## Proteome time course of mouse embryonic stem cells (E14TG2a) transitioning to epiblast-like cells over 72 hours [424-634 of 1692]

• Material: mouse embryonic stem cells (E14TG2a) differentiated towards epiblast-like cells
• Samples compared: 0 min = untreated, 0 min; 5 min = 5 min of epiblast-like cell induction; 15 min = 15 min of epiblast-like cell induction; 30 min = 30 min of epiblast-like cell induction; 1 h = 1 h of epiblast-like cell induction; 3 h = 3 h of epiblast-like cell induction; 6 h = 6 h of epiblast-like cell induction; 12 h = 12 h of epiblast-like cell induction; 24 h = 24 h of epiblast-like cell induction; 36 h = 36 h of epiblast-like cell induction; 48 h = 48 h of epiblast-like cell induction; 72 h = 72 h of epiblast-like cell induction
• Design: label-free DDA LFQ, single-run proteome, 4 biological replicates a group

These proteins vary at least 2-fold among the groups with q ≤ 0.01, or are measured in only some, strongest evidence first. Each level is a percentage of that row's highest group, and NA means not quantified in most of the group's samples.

Gene	Protein name	0 min	5 min	15 min	30 min	1 h	3 h	6 h	12 h	24 h	36 h	48 h	72 h
Wipi2	WD repeat domain phosphoinositide-interacting protein 2	34	38	33	35	32	37	33	44	61	95	100	79
Cggbp1	CGG triplet repeat-binding protein 1	74	82	91	92	100	97	95	87	69	54	36	28
Rex1bd	Required for excision 1-B domain-containing protein	24	18	14	29	30	20	28	32	44	87	100	82
Itpka	Inositol-trisphosphate 3-kinase A	91	91	100	84	71	83	77	61	38	18	14	21
Xpo7	Exportin-7	43	48	47	48	46	46	44	49	58	74	84	100
Arpc1a	Actin-related protein 2/3 complex subunit 1A	34	31	31	28	33	36	32	48	51	81	87	100
H2bc1	Histone H2B type 1-A	16	6	19	10	10	15	9	5	14	32	62	100
Scamp1	Secretory carrier-associated membrane protein 1	16	21	21	11	16	18	15	39	42	50	51	100
Shroom2	Protein Shroom2	26	28	30	30	32	33	37	38	44	55	70	100
Reep1	Receptor expression-enhancing protein 1	71	75	94	82	100	79	75	52	24	NA	NA	NA
Castor1	Cytosolic arginine sensor for mTORC1 subunit 1	44	42	37	35	37	30	34	53	77	100	83	78
Pakap	PALM2-AKAP2 fusion protein	75	83	63	71	64	72	94	100	79	20	10	6
Nt5dc3	5'-nucleotidase domain-containing protein 3	89	100	100	94	84	88	94	76	44	31	20	9
Sox3	Transcription factor SOX-3	NA	NA	NA	9	NA	6	30	14	15	38	62	100
Ahnak2		49	52	58	21	27	62	100	34	17	9	NA	7
Pdia5	Protein disulfide-isomerase A5	90	98	100	83	81	91	92	72	52	35	35	34
Pten	Phosphatidylinositol 3,4,5-trisphosphate 3-phosphatase and dual-specificity protein phosphatase PTEN	43	39	35	39	33	44	42	51	64	91	100	99
Crtap	Cartilage-associated protein	76	89	87	82	100	74	73	74	64	41	32	17
Ppard	Peroxisome proliferator-activated receptor delta	4	18	20	100	73	57	32	18	20	14	12	11
Ddah2	Putative hydrolase DDAH2	95	100	91	97	94	99	90	71	57	37	46	62
Nhsl3	NHS-like protein 3	100	87	86	93	89	93	88	74	63	39	28	23
Rnf17	RING finger protein 17	53	50	47	51	51	54	56	56	67	100	88	30
Cryz	Quinone oxidoreductase	97	100	92	84	86	93	90	78	56	38	38	47
Lcp1	Plastin-2	63	88	90	79	81	81	100	57	45	25	18	NA
Actn4	Alpha-actinin-4	49	51	48	53	54	53	58	77	92	100	97	82
Pdp2	[Pyruvate dehydrogenase [acetyl-transferring]]-phosphatase 2, mitochondrial	73	72	90	83	100	80	57	48	57	33	25	20
Ticrr	Treslin	80	88	88	84	100	95	100	74	42	45	24	21
Dppa4	Developmental pluripotency-associated protein 4	43	41	37	46	41	37	41	67	100	92	79	39
Dusp9	Dual specificity protein phosphatase	44	41	38	45	45	38	31	28	36	65	100	87
Fdps	Farnesyl pyrophosphate synthase	38	39	36	38	39	35	33	34	44	51	65	100
Mcf2	Mcf.2 transforming sequence	100	79	70	66	66	72	21	39	46	17	NA	NA
Akt2	RAC-beta serine/threonine-protein kinase	97	100	98	89	90	96	91	81	62	51	41	26
Ppp1r1a	Protein phosphatase 1 regulatory subunit 1A	37	33	32	50	44	34	30	36	69	95	100	86
Ptgis	Prostacyclin synthase	15	11	15	12	13	12	13	8	10	12	58	100
Noct	Nocturnin	14	12	NA	38	27	19	44	66	67	100	58	36
Tle4	Transducin-like enhancer protein 4	41	41	40	42	44	46	52	66	91	100	86	42
Znf142	Zinc finger protein 142	81	100	100	73	76	74	73	99	74	50	42	22
Papss1	Bifunctional 3'-phosphoadenosine 5'-phosphosulfate synthase 1	100	100	86	87	99	92	76	79	55	24	23	40
Arid2	AT-rich interactive domain-containing protein 2	37	34	40	26	34	33	37	32	35	51	67	100
Nherf1	Na(+)/H(+) exchange regulatory cofactor NHE-RF1	49	44	45	48	52	45	53	81	92	92	90	100
Lgmn	Legumain	97	100	91	93	96	92	85	78	66	35	28	33
Gclm	Glutamate--cysteine ligase regulatory subunit	40	40	36	40	37	33	33	32	51	84	100	94
Uggt1	UDP-glucose:glycoprotein glucosyltransferase 1	91	91	100	92	88	93	87	79	63	55	54	49
Etfb	Electron transfer flavoprotein subunit beta	97	97	100	96	94	97	95	85	71	51	48	47
Lsr	Lipolysis-stimulated lipoprotein receptor	15	18	NA	NA	NA	NA	12	NA	16	42	67	100
Vps35l	VPS35 endosomal protein-sorting factor-like	95	100	95	96	98	98	85	75	69	50	37	56
Gstm3	Glutathione S-transferase Mu 3	65	83	88	88	100	84	73	60	29	25	20	NA
Elf3	ETS-related transcription factor Elf-3	97	87	81	100	79	39	34	25	30	15	NA	NA
Suz12	Polycomb protein Suz12	87	94	100	94	88	98	99	95	92	76	67	44
Cmas	N-acylneuraminate cytidylyltransferase	83	97	100	86	84	93	86	75	54	41	33	54
Lss	Lanosterol synthase	50	47	50	47	49	45	39	43	48	56	66	100
Slc4a7	Sodium bicarbonate cotransporter 3	27	29	32	27	30	26	30	23	31	35	49	100
Spry4	Protein sprouty homolog 4	NA	NA	NA	NA	NA	66	100	91	51	29	24	15
Eras	GTPase ERas	25	18	20	30	23	23	27	67	100	84	79	89
Prxl2a	Peroxiredoxin-like 2A	88	86	96	80	75	100	81	72	51	28	37	84
Ctps1	CTP synthase 1	51	50	48	55	51	48	51	54	62	87	100	92
Usp28	Ubiquitin carboxyl-terminal hydrolase 28	47	47	47	43	44	43	40	60	87	100	78	58
Cryzl1	Quinone oxidoreductase-like protein 1	93	100	100	75	76	96	96	83	60	33	34	90
Mthfd2	Bifunctional methylenetetrahydrofolate dehydrogenase/cyclohydrolase, mitochondrial	42	47	49	48	44	47	44	38	32	39	68	100
Pycr2	Pyrroline-5-carboxylate reductase 2	45	42	45	36	38	37	38	37	40	50	65	100
Slc29a1	Equilibrative nucleoside transporter 1	76	64	60	52	52	46	58	100	87	48	38	25
Cd276	CD276 antigen	32	27	28	32	28	23	29	34	40	52	97	100
Mtf2	Metal-response element-binding transcription factor 2	92	93	100	77	87	93	91	76	75	62	57	32
Necap2	Adaptin ear-binding coat-associated protein 2	90	83	90	100	96	84	76	61	63	48	41	21
Nlrp4f	NACHT, LRR and PYD domains-containing protein 4F	15	12	12	26	21	21	14	17	74	100	44	16
Pecam1	Platelet endothelial cell adhesion molecule	13	10	12	12	15	25	48	100	73	36	22	8
Carm1	Histone-arginine methyltransferase CARM1	48	50	44	47	46	47	40	43	45	51	68	100
Fubp3	Far upstream element (FUSE) binding protein 3	85	83	84	92	94	84	85	100	94	76	60	41
Trip6	Thyroid receptor-interacting protein 6	15	21	15	20	15	16	17	29	32	35	52	100
Dtd1	D-aminoacyl-tRNA deacylase 1	27	23	27	16	24	23	18	19	19	26	50	100
Tp53bp1	TP53-binding protein 1	48	49	48	45	49	48	47	44	54	87	94	100
Mpp1	55 kDa erythrocyte membrane protein	88	83	84	88	95	85	92	100	80	61	47	34
Slc25a4	ADP/ATP translocase 1	91	100	98	87	87	86	83	76	57	43	53	60
Acadsb	Short/branched chain specific acyl-CoA dehydrogenase, mitochondrial	93	92	100	87	88	83	84	78	68	52	43	40
Gdpgp1	GDP-D-glucose phosphorylase 1	90	97	90	100	97	96	91	81	71	51	52	35
H1-0	Histone H1.0	99	100	94	93	95	99	82	75	67	31	31	69
Vwa5a	von Willebrand factor A domain-containing protein 5A	93	93	92	100	100	92	89	74	71	47	42	67
Eps8	Epidermal growth factor receptor kinase substrate 8	67	65	68	70	63	73	78	100	99	55	34	23
Mvp	Major vault protein	75	75	71	84	88	78	76	74	98	100	91	28
Top1	DNA topoisomerase 1	53	52	55	46	46	48	48	41	37	64	92	100
Etfa	Electron transfer flavoprotein subunit alpha, mitochondrial	97	97	100	90	90	95	91	81	64	52	48	49
Tfe3	Transcription factor E3	35	38	38	28	34	33	41	48	64	86	100	72
Tceal8	Transcription elongation factor A protein-like 8	17	23	21	NA	NA	44	32	68	100	97	89	64
Amacr	Alpha-methylacyl-CoA racemase	100	90	97	74	81	98	86	63	45	31	23	23
Slc25a31	ADP/ATP translocase 4	20	19	21	20	21	17	17	25	26	88	84	100
Poglut1	Protein O-glucosyltransferase 1	92	91	100	89	89	86	76	77	62	53	48	34
Uchl1	Ubiquitin carboxyl-terminal hydrolase isozyme L1	47	48	45	50	48	44	48	50	75	94	98	100
Slc27a3	Long-chain fatty acid transport protein 3	76	87	100	64	66	84	72	52	31	20	54	31
Nmral1	NmrA-like family domain-containing protein 1	44	42	43	42	42	44	41	41	50	65	75	100
Cyrib	CYFIP-related Rac1 interactor B	90	92	96	95	92	100	97	90	77	65	48	43
Mtss1	Protein MTSS 1	95	100	98	87	86	90	80	78	77	79	40	35
Dbf4	Protein DBF4 homolog A	4	12	21	78	100	42	45	32	19	25	17	17
Usp48	Ubiquitin carboxyl-terminal hydrolase 48	91	95	87	85	89	88	90	100	86	63	53	44
Hook1	Protein Hook homolog 1	45	45	37	36	41	38	44	54	73	98	82	100
Twf1	Twinfilin-1	86	90	84	100	100	85	85	78	73	59	47	36
Bicral	BRD4-interacting chromatin-remodeling complex-associated protein-like	63	70	77	64	63	72	90	100	82	56	20	17
Rbmxl2		99	97	98	89	96	96	100	95	90	89	75	37
Sestd1	SEC14 domain and spectrin repeat-containing protein 1	12	20	15	27	34	27	12	21	32	73	67	100
Lpcat3	Lysophospholipid acyltransferase 5	89	98	100	92	84	96	80	62	41	29	35	47
Flna	Filamin-A	48	48	46	52	54	47	49	53	64	74	79	100
Mcu	Calcium uniporter protein, mitochondrial	94	97	100	86	89	87	86	66	64	47	34	37
Pdcd4	Programmed cell death protein 4	100	90	93	78	80	88	81	77	74	31	33	65
Ist1	IST1 homolog	84	89	87	74	70	90	100	72	53	39	31	47
Metap2	Methionine aminopeptidase 2	35	32	37	40	37	47	58	63	60	100	60	47
Fdxr	NADPH:adrenodoxin oxidoreductase, mitochondrial	90	87	100	74	75	89	77	78	55	25	36	59
Pgpep1	Pyroglutamyl-peptidase 1	100	98	83	95	88	87	76	58	52	33	28	31
Prrc1	Protein PRRC1	100	98	98	92	94	100	97	88	69	53	45	42
Cltb	Clathrin light chain B	93	100	93	88	87	96	93	67	64	40	36	33
Smpdl3b	Acid sphingomyelinase-like phosphodiesterase 3b	22	26	21	19	NA	19	21	32	75	83	100	83
Plxna1	Plexin-A1	48	41	42	43	38	37	42	53	67	65	75	100
Snx18	Sorting nexin-18	93	90	89	99	100	96	86	76	53	26	38	36
Ak1	Adenylate kinase isoenzyme 1	90	99	98	99	92	100	100	82	92	70	49	34
Parvb	Beta-parvin	82	85	69	86	82	83	81	100	84	46	38	37
Kdm5b	Lysine-specific demethylase 5B	93	92	93	93	85	100	86	94	82	82	53	40
Tigar	Fructose-2,6-bisphosphatase TIGAR	97	98	96	100	98	92	87	76	70	49	45	41
Hspa2	Heat shock-related 70 kDa protein 2	86	77	90	80	100	83	83	85	50	41	21	62
Setx	Probable helicase senataxin	56	53	50	56	54	61	80	96	99	100	56	45
Grk6	G protein-coupled receptor kinase 6	46	46	47	35	34	41	51	56	74	87	85	100
Ipo5	Importin-5	47	45	43	53	49	46	45	50	58	85	100	100
Igf2bp2	Insulin-like growth factor 2 mRNA-binding protein 2	92	94	97	91	96	90	100	93	83	55	57	42
Eif2ak2	Interferon-induced, double-stranded RNA-activated protein kinase	88	100	87	54	73	85	76	86	72	51	36	25
Sel1l	Protein sel-1 homolog 1	97	97	100	91	83	88	87	78	69	48	29	32
Acaca	Acetyl-CoA carboxylase 1	52	52	49	61	55	50	45	50	63	75	85	100
Acaa1a/Acaa1b	3-ketoacyl-CoA thiolase A, peroxisomal	95	92	95	100	97	92	88	91	84	58	48	45
Kat6b	Histone acetyltransferase KAT6B	92	87	100	89	89	86	80	77	51	44	39	39
Tsc22d1	TSC22 domain family protein 1	77	69	70	74	83	89	100	67	51	27	27	26
Cndp2	Cytosolic non-specific dipeptidase	87	92	85	99	100	91	80	73	75	65	59	45
Akap1	A-kinase anchor protein 1, mitochondrial	99	96	100	87	94	99	90	97	79	60	51	41
Trip12	E3 ubiquitin-protein ligase TRIP12	88	85	87	85	83	83	91	95	100	96	76	44
Smarcad1	SWI/SNF-related matrix-associated actin-dependent regulator of chromatin subfamily A containing DEAD/H box 1	56	57	57	55	54	58	66	79	89	100	76	45
Tubb2a	Tubulin beta-2A chain	63	49	55	89	65	62	66	100	98	59	44	19
Brd9	Bromodomain-containing protein 9	90	100	99	93	97	89	93	90	81	66	42	25
Eif1ad15	Eukaryotic translation initiation factor 4C	100	72	83	67	88	70	62	55	44	23	17	11
Slc2a1	Solute carrier family 2, facilitated glucose transporter member 1	71	63	65	83	78	70	66	54	50	32	44	100
Ebp	3-beta-hydroxysteroid-Delta(8),Delta(7)-isomerase	88	92	100	81	94	85	78	77	73	44	30	18
Stag1	Cohesin subunit SA	87	96	100	84	87	91	96	89	62	45	42	46
Dclk2	Serine/threonine-protein kinase DCLK2	91	100	93	90	79	87	93	85	71	30	29	39
Znf185	Zinc finger protein 185	30	27	19	27	26	24	35	40	71	86	74	100
Sun1	SUN domain-containing protein 1	89	100	100	89	89	99	87	79	71	54	53	44
Shroom3	Protein Shroom3	34	25	28	32	29	31	45	85	69	52	60	100
Phf6	PHD finger protein 6	22	20	20	22	26	22	39	83	100	86	67	66
Smyd2	N-lysine methyltransferase SMYD2	100	94	85	95	96	90	63	59	32	26	24	49
Cox7a1	Cytochrome c oxidase subunit 7A1, mitochondrial	83	100	88	70	66	72	74	94	59	39	21	11
Echdc2	Enoyl-CoA hydratase domain-containing protein 2, mitochondrial	80	100	89	88	80	90	93	85	70	49	42	32
Itgav	Integrin alpha-V	89	100	91	90	96	100	86	81	79	31	23	32
Mcam	Cell surface glycoprotein MUC18	64	64	58	41	45	55	54	87	100	56	38	18
Tpp1	Tripeptidyl-peptidase 1	58	74	90	83	79	100	58	74	30	20	28	17
Fbxl18	F-box and leucine-rich repeat protein 18	45	44	40	27	35	35	39	55	66	100	94	92
Pls1	Plastin-1	29	24	22	25	29	19	29	27	42	62	66	100
Rfx2	DNA-binding protein RFX2	90	76	100	71	77	64	68	60	55	24	21	NA
Colgalt1	Procollagen galactosyltransferase 1	93	87	91	100	95	87	80	87	72	62	57	39
Chka	Choline kinase alpha	51	53	52	63	66	64	62	79	100	96	75	38
Nagk	N-acetyl-D-glucosamine kinase	100	86	76	80	80	93	81	75	52	31	18	19
Lmna	Prelamin-A/C	85	78	80	68	77	81	100	99	88	62	67	26
Asah1	Acid ceramidase	98	91	97	100	95	97	89	75	54	37	36	50
Palm3	Paralemmin-3	43	43	40	41	38	42	43	58	96	90	100	94
Fbxo2	F-box only protein 2	79	82	71	100	96	85	76	77	68	41	35	31
Clybl	Citramalyl-CoA lyase, mitochondrial	95	92	100	68	79	88	93	63	50	30	38	83
Diaph3	Protein diaphanous homolog 3	92	92	92	76	84	94	92	100	81	30	25	27
Lrpap1	Alpha-2-macroglobulin receptor-associated protein	93	92	100	92	91	95	92	92	75	57	44	42
Pmvk	Phosphomevalonate kinase	47	41	45	40	40	43	39	37	48	38	58	100
Plekhf2	Pleckstrin homology domain-containing family F member 2	81	80	83	90	87	94	100	96	77	48	41	53
Cdk17	Cyclin-dependent kinase 17	37	35	36	40	23	55	78	100	69	65	46	72
Zfp978	Zinc finger protein 978	39	43	38	29	29	52	38	49	100	88	55	13
Decr2	Peroxisomal 2,4-dienoyl-CoA reductase [(3E)-enoyl-CoA-producing]	89	87	91	100	97	90	88	69	67	58	40	31
Amt	Aminomethyltransferase, mitochondrial	88	97	100	96	88	98	83	72	62	45	43	41
Pou3f1	POU domain, class 3, transcription factor 1	NA	NA	NA	14	NA	NA	NA	NA	24	85	100	62
Lrba	Lipopolysaccharide-responsive and beige-like anchor protein	98	100	82	88	78	96	88	80	49	30	37	59
Cd38	ADP-ribosyl cyclase/cyclic ADP-ribose hydrolase 1	85	100	88	75	86	94	68	72	55	15	13	6
Pomp	Proteasome maturation protein	30	30	30	41	43	36	36	47	64	100	67	43
Fstl1	Follistatin-related protein 1	25	27	30	39	34	NA	41	100	79	37	NA	14
Cald1	Caldesmon 1	92	92	85	88	91	89	90	100	86	57	35	42
Irf2bpl	Probable E3 ubiquitin-protein ligase IRF2BPL	95	94	94	100	97	92	98	91	82	60	51	47
Rnf168	E3 ubiquitin-protein ligase RNF168	22	23	20	NA	16	32	34	57	100	82	37	22
Cotl1	Coactosin-like protein	81	86	89	91	100	83	83	62	48	36	37	62
Anxa5	Annexin A5	93	92	91	92	100	90	93	87	73	40	30	30
Septin1	Septin-1	72	63	59	70	69	68	74	100	92	68	39	19
Mpc2	Mitochondrial pyruvate carrier 2	54	53	55	62	100	71	58	52	24	16	13	8
Chd8	Chromodomain-helicase-DNA-binding protein 8	54	50	52	50	53	50	53	80	95	100	74	64
Ddah1	N(G),N(G)-dimethylarginine dimethylaminohydrolase 1	96	91	91	84	93	92	98	100	89	59	28	26
Pdzd4	PDZ domain-containing protein 4	NA	NA	NA	NA	NA	NA	16	44	70	100	48	49
Dhcr24	Delta(24)-sterol reductase	50	53	49	49	50	39	41	44	72	95	100	98
Klhl13	Kelch-like protein 13	46	39	40	40	46	47	49	40	74	100	42	18
Eef2k	Eukaryotic elongation factor 2 kinase	100	89	80	54	51	64	46	32	21	28	25	56
Ptbp2	Polypyrimidine tract-binding protein 2	43	40	41	35	35	43	46	53	45	51	63	100
Sqle	Squalene monooxygenase	40	37	41	44	45	50	55	95	100	98	80	71
Sdc4	Syndecan-4	27	NA	14	NA	12	48	84	100	55	26	19	15
Sgpl1	Sphingosine-1-phosphate lyase 1	91	93	100	98	93	90	89	84	71	54	52	45
Hsd17b14	L-fucose dehydrogenase	90	100	93	98	73	96	67	49	35	29	16	NA
Ifitm3	Interferon-induced transmembrane protein 3	98	99	100	85	70	79	87	94	93	46	39	31
Thy1	Thy-1 membrane glycoprotein	NA	22	22	23	NA	NA	16	36	45	43	58	100
Sgo2a	Shugoshin 2A	78	84	85	79	80	94	97	100	96	44	30	14
Hmgxb3	HMG box domain containing 3	21	16	21	16	16	19	27	27	39	43	47	100
Pxdn	Peroxidasin homolog	42	41	30	47	49	51	48	16	18	39	66	100
Kiaa2013	Uncharacterized protein KIAA2013	90	76	99	100	100	93	100	96	75	44	29	29
Gne	Bifunctional UDP-N-acetylglucosamine 2-epimerase/N-acetylmannosamine kinase	39	37	33	25	23	32	32	38	51	61	83	100
Abcg2	Broad substrate specificity ATP-binding cassette transporter ABCG2	47	46	41	39	42	53	61	86	84	75	77	100
Mtbp	Mdm2-binding protein	91	95	91	82	76	86	100	73	60	52	49	18
H1-6	Histone H1t	18	19	22	18	12	17	23	29	40	67	91	100
Kif23	Kinesin-like protein KIF23	41	32	35	38	37	38	55	63	80	87	91	100
Amdhd2	N-acetylglucosamine-6-phosphate deacetylase	100	96	98	83	94	97	96	71	62	39	39	48
Pdxk	Pyridoxal kinase	85	94	87	100	92	89	83	68	57	42	47	49
Srm	Spermidine synthase	52	52	50	55	52	51	49	54	66	92	100	78
Gpx4	Phospholipid hydroperoxide glutathione peroxidase GPX4	91	100	95	90	89	92	89	73	83	83	72	35
Ncor1	Nuclear receptor corepressor 1	89	97	96	91	84	94	100	95	95	94	71	45
Hmgcs1	Hydroxymethylglutaryl-CoA synthase, cytoplasmic	44	46	46	59	58	44	47	69	83	96	100	93
Zfp989	Zinc finger protein 989	69	62	74	58	67	73	100	91	92	90	84	26
Xpot	Exportin-T	58	59	56	54	54	53	50	47	43	66	83	100
Nudt5	ADP-sugar pyrophosphatase	54	52	51	54	55	49	46	46	56	69	83	100
Aif1l	Allograft inflammatory factor 1-like	NA	NA	NA	NA	NA	NA	NA	NA	2	17	40	100
Fzr1	Fizzy-related protein homolog	27	23	17	27	32	42	59	51	92	100	22	NA